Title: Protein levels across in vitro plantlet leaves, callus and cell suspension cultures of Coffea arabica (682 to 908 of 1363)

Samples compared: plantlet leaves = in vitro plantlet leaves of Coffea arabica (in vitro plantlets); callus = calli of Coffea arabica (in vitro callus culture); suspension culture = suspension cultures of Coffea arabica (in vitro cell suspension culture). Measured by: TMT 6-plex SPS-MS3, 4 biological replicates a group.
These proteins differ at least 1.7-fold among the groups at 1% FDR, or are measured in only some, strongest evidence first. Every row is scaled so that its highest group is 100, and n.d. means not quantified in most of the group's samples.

id	protein_name	matched_species	plantlet leaves	callus	suspension culture
CDP17111			26	50	100
CDP02399	Protein CROWDED NUCLEI 1		100	47	40
CDP13908			100	61	31
CDP05950			100	24	18
CDP01620			41	54	100
CDO97773	15-cis-phytoene desaturase, chloroplastic/chromoplastic		100	58	31
CDP09100	D-xylose-proton symporter-like 3, chloroplastic		100	28	17
CDP20257	Thioredoxin X, chloroplastic		100	18	17
At5g65350	Histone H3-like 5	Arabidopsis thaliana	100	22	25
CDP00799	Kirola		22	75	100
CDP20628	Protein EXORDIUM-like 2		65	100	24
CDP04041	Probable glutathione S-transferase parA		100	37	38
CDP04772	Translocase of chloroplast 159, chloroplastic		100	32	42
CDP15340	Pyruvate kinase 2, cytosolic		45	95	100
CDO97093	Protein TIC 62, chloroplastic		100	39	29
CDP12982	Pyruvate kinase, cytosolic isozyme		42	65	100
CDP13669	Uridine kinase-like protein 1, chloroplastic		43	90	100
CDP01688	Isocitrate dehydrogenase		42	73	100
CDP18358			34	90	100
CDP03787			43	52	100
CDP18893	Phenylacetaldehyde reductase		34	75	100
CDP09776			100	32	28
CDP02994	Peroxidase 16		85	100	28
CDP13468			100	34	22
CDP11143			43	89	100
CDP06093	Polyphenol oxidase I, chloroplastic		100	53	32
CDP16029			46	100	87
CDP08198	ATP-dependent 6-phosphofructokinase 7		46	100	98
CDP03518			37	41	100
P05414	Glycolate oxidase	Spinacia oleracea	100	38	21
CDP13602	Porphobilinogen deaminase, chloroplastic		100	51	39
CDP09786	Thaumatin-like protein		40	100	28
CDP09238	Cinnamoyl-CoA reductase 1		100	69	43
CDO99579	Proline iminopeptidase		38	100	69
CDP11536			27	81	100
CDP01900	Naringenin,2-oxoglutarate 3-dioxygenase		100	49	28
CDO99385	Chaperonin CPN60-2, mitochondrial		46	54	100
CDO96745			24	100	60
CDP11579	Probable glutathione S-transferase parC		17	100	98
CDP16891			100	49	42
CDP03050			100	44	42
CDP18240	Calreticulin		41	57	100
CDP08979			39	48	100
CDP10189	Class V chitinase		100	25	13
CDP12275	Photosynthetic NDH subunit of subcomplex B 4, chloroplastic		100	30	15
CDP09141			100	29	33
CDP17143	Fructokinase-2		35	70	100
CDP02507			32	73	100
CDP04321			100	62	39
CDP10900	60S ribosomal protein L9		40	56	100
CDP08764	60S ribosomal protein L9		43	56	100
CDP17063	ATP-dependent Clp protease proteolytic subunit 5, chloroplastic		100	48	46
CDO98787	Probable acyl-activating enzyme 5, peroxisomal		45	54	100
CDP04140	Caltractin		46	88	100
CDP12035	Probable aquaporin PIP1-2		100	72	23
CDP09905	Hsp70-Hsp90 organizing protein 3		46	65	100
CDP07877			44	89	100
CDP03485	Probable hydroxyacylglutathione hydrolase 2, chloroplastic		41	100	99
CDP19578	Polyneuridine-aldehyde esterase		17	66	100
CDO97818	25.3 kDa vesicle transport protein		45	68	100
CDP06438	Ferritin-1, chloroplastic		41	100	51
CDP05293			100	41	46
CDP11872			100	23	18
CDP11509	NADPH--cytochrome P450 reductase		46	49	100
CDO98880	Probable alanine--tRNA ligase, chloroplastic/mitochondrial		41	61	100
CDP07588	Allene oxide synthase 1, chloroplastic		100	52	38
AHA8	ATPase 8, plasma membrane-type	Arabidopsis thaliana	30	100	68
CDP15766	Succinate dehydrogenase [ubiquinone] iron-sulfur subunit 2, mitochondrial		45	100	97
REC2	Protein REDUCED CHLOROPLAST COVERAGE 2	Arabidopsis thaliana	100	45	33
CDO97025	Diaminopimelate decarboxylase 1, chloroplastic		42	94	100
CDP09865			100	47	49
CDP07719	30S ribosomal protein 2, chloroplastic		100	28	11
CDP09056	Probable aldo-keto reductase 2		42	71	100
CDP06113	Probable glutathione S-transferase MSR-1		43	100	100
CDP02294	UDP-glucose 6-dehydrogenase 1		34	81	100
CDP10985			100	59	41
CDP20502	60S ribosomal protein L32-1		59	39	100
CDP05814			100	52	27
CDP06301			100	50	39
CDP03347	Aldehyde dehydrogenase family 2 member C4		35	63	100
CDP14563			100	44	27
CDP06414			46	100	87
CDP20459	Glutathione S-transferase U9		15	44	100
CDO98334	Probable 3-hydroxyisobutyrate dehydrogenase-like 1, mitochondrial		34	92	100
CDP05740	Putative aconitate hydratase, cytoplasmic		48	87	100
RPL30	Large ribosomal subunit protein eL30	Zea mays	44	63	100
CDP09418			100	53	41
TUFB1	Elongation factor Tu, chloroplastic	Glycine max	100	27	21
CDP06380	Serine/threonine-protein kinase STN8, chloroplastic		100	43	28
CDP04332	Leucine aminopeptidase		45	77	100
CDO98067	MAR-binding filament-like protein 1-1		100	54	34
CDO97225			43	75	100
CDP19299	Alpha-N-acetylglucosaminidase		36	100	56
CDP20044	Glycine-rich RNA-binding protein 3, mitochondrial		40	39	100
rbcL	Ribulose bisphosphate carboxylase large chain	Casuarina equisetifolia	100	39	20
CDP11540			100	45	30
CDP21347			100	37	36
CDP09524	Cystathionine beta-lyase, chloroplastic		48	86	100
CDP18996			44	56	100
CDP10299			32	100	79
CDP06746	Synaptotagmin-5		100	49	30
CDP05811	Probable histone H2A.1		100	38	40
CDP17103			45	53	100
CDP15319	Eukaryotic initiation factor 4A-III homolog		45	71	100
CDP13915	Superoxide dismutase		48	100	71
CDP07552	Chaperonin-like RbcX protein 2, chloroplastic		100	52	34
CDP21265	RGG repeats nuclear RNA binding protein A		77	47	100
CDO98283			45	63	100
CDP10447	Zinc finger BED domain-containing protein RICESLEEPER 4		100	37	37
CDO97909	Chaperonin CPN60-like 2, mitochondrial		43	57	100
CDP10414			46	100	84
CDO99062	Ferredoxin-3, chloroplastic		100	21	11
CDO99529	Non-classical arabinogalactan protein 30		45	100	52
CDP15935			49	100	67
CDP18113	Probable glutathione peroxidase 2		100	61	44
clpP	ATP-dependent Clp protease proteolytic subunit	Coffea arabica	100	56	38
rbcL	Ribulose bisphosphate carboxylase large chain	Carica papaya	100	39	25
CDP16105			43	55	100
CDP09177	Pleckstrin homology domain-containing protein 1		78	100	44
CDP03636			42	62	100
CDP02516			100	49	41
CDO99583	Proline iminopeptidase		79	100	45
CDP09055	Outer envelope pore protein 16, chloroplastic		100	44	52
CDO99096	40S ribosomal protein S3a		52	50	100
CDP21255			30	100	68
CDP05917	Vesicle-fusing ATPase		49	67	100
CDP04189	Aspartic proteinase 36		42	100	72
CDP11376	Translation initiation factor IF-2, chloroplastic		43	56	100
CDP12166	UDP-glucose 4-epimerase GEPI48		100	42	52
CDO99712	Thiamine thiazole synthase 2, chloroplastic		100	50	29
CDP20151	Cytosolic sulfotransferase 15		100	25	15
PME2	Pectinesterase 2	Arabidopsis thaliana	55	100	47
COMT	Caffeic acid 3-O-methyltransferase	Coffea arabica	41	100	41
CDP03367			48	72	100
CDP00492	Heat shock protein 90-5, chloroplastic		100	47	55
CDO97809	17.4 kDa class III heat shock protein		100	24	84
CDP02789	Ultraviolet-B receptor UVR8		39	75	100
CDO97545	Ankyrin repeat domain-containing protein 2B		100	59	46
CDO99938			29	100	58
CDO98221	40S ribosomal protein S12		44	42	100
CDP02226	Protease Do-like 8, chloroplastic		100	53	29
CDP04872	Heat shock 70 kDa protein 15		49	67	100
CDP14952	ATP-dependent Clp protease proteolytic subunit 4, chloroplastic		100	41	37
CDP09135	Tubulin beta-8 chain		47	37	100
RPL10A	Large ribosomal subunit protein uL1	Oryza sativa	43	50	100
CDO98860	Translationally-controlled tumor protein homolog		47	100	97
CDP01354	Protein TIC 22, chloroplastic		100	45	37
CDP11801	Peroxidase 3		18	100	37
CDP10300	Probable aldo-keto reductase 2		50	91	100
RUB1	Ubiquitin-NEDD8-like protein RUB1	Arabidopsis thaliana	65	48	100
CDO99132	GDP-mannose 3,5-epimerase		48	75	100
CDP03586	Probable plastidic glucose transporter 3		41	100	80
CDO98117	Monothiol glutaredoxin-S15, mitochondrial		100	23	18
CDO98640			38	67	100
EGY3	Probable zinc metalloprotease EGY3, chloroplastic	Oryza sativa	100	28	23
CDP09731	Alcohol dehydrogenase-like 7		29	78	100
CDO97702	Transketolase, chloroplastic		100	55	51
CDP17195	60S ribosomal protein L22-2		47	48	100
CDP19334	Cinnamoyl-CoA reductase 1		43	82	100
CDP16161	Aspartate aminotransferase, cytoplasmic		39	75	100
rbcL	Ribulose bisphosphate carboxylase large chain	Piper cenocladum	100	39	23
CDP06299	60S ribosomal protein L18a		50	60	100
CDP07394	Tubulin beta-1 chain		100	75	48
CDP08856	Phosphomannomutase		50	100	98
UGE-1	UDP-glucose 4-epimerase 1	Oryza sativa	100	20	24
CDP00063	Enoyl-CoA delta isomerase 1, peroxisomal		46	65	100
CDP07265	Dolichyl-diphosphooligosaccharide--protein glycosyltransferase subunit 1A		48	58	100
CDO99576	Proline iminopeptidase		48	64	100
CDP00491			100	73	37
CDO97223			50	100	68
CDP17861	2,3-bisphosphoglycerate-independent phosphoglycerate mutase		46	77	100
CDO98184			100	36	38
CDO98027			100	37	36
CDP18705			35	83	100
CDP14332	3-oxoacyl-[acyl-carrier-protein] reductase, chloroplastic		46	56	100
psbF	Cytochrome b559 subunit beta	Marchantia polymorpha	100	56	37
CDP14345	Proteasome subunit alpha type-3		51	81	100
CDP10191			100	34	29
SAHH	Adenosylhomocysteinase	Catharanthus roseus	51	91	100
CDO98407	L-Ala-D/L-amino acid epimerase		41	100	70
CDP03552	Protease Do-like 2, chloroplastic		100	33	33
CDP00182	Serine/arginine-rich splicing factor RSZ21		59	38	100
CDP07390			79	51	100
CDP07060	Cell division cycle protein 48 homolog		52	55	100
CDP15639			38	56	100
CDP01464			44	33	100
CDP10202			100	38	25
CDP06465	Bifunctional monothiol glutaredoxin-S16, chloroplastic		100	54	21
CDP15102	Selenium-binding protein 1		47	100	75
CDP15004	4-coumarate--CoA ligase-like 9		43	72	100
CDP00087	Very-long-chain enoyl-CoA reductase		47	71	100
CDP01682			31	100	49
CDP03275	Dolichyl-diphosphooligosaccharide--protein glycosyltransferase subunit STT3A		45	57	100
CDP00857			100	48	41
CDP02681			22	53	100
CDP08917	Histone deacetylase complex subunit SAP18		100	42	73
CDP06805			37	72	100
CDP07623	Cytochrome P450 87A3		22	59	100
CDO97866	Phospholipid:diacylglycerol acyltransferase 1		46	89	100
CDP21297			63	100	49
CDP21840			100	25	12
CDP13974			49	100	63
CDP15577	Succinate dehydrogenase subunit 6, mitochondrial		44	100	93
CDP21199	Berberine bridge enzyme-like 21		59	100	23
CDP17108	Sucrose synthase 2		53	100	53
CDP08237			100	70	50
CDP07747	Cathepsin B-like protease 2		52	100	71
CDP08361			53	45	100
CDP04491	Inositol monophosphatase 3		100	79	47
CDP10213			100	48	42
CDP02195	Hypersensitive-induced response protein 1		100	95	44
CDO98365	HMG-Y-related protein A		100	40	34
CDP16098	40S ribosomal protein S14-3		53	44	100
CDP05172	Short-chain dehydrogenase TIC 32, chloroplastic		100	44	48
CDO98947	Probable prolyl 4-hydroxylase 4		48	88	100
CDP05035	Luminal-binding protein 5		51	57	100
CDP10913	2-methylene-furan-3-one reductase		100	60	22
CDP05930	Probable bifunctional methylthioribulose-1-phosphate dehydratase/enolase-phosphatase E1 1		100	48	74
CDP14545	V-type proton ATPase subunit B2		100	33	33
CDP02599	PUTATIVE PSEUDOGENE: Putative mitochondrial outer membrane protein porin 5		40	100	85
CDP10172	60S ribosomal protein L21-1		57	50	100
CDP00589	Putative late blight resistance protein homolog R1A-10		45	100	86
CDO99889	Copper transport protein CCH		100	44	80
CDP15136			51	62	100
CDP07114	Protein disulfide isomerase-like 1-4		50	83	100
CDP20620	Probable linoleate 9S-lipoxygenase 5		100	34	27
CDP05954			30	63	100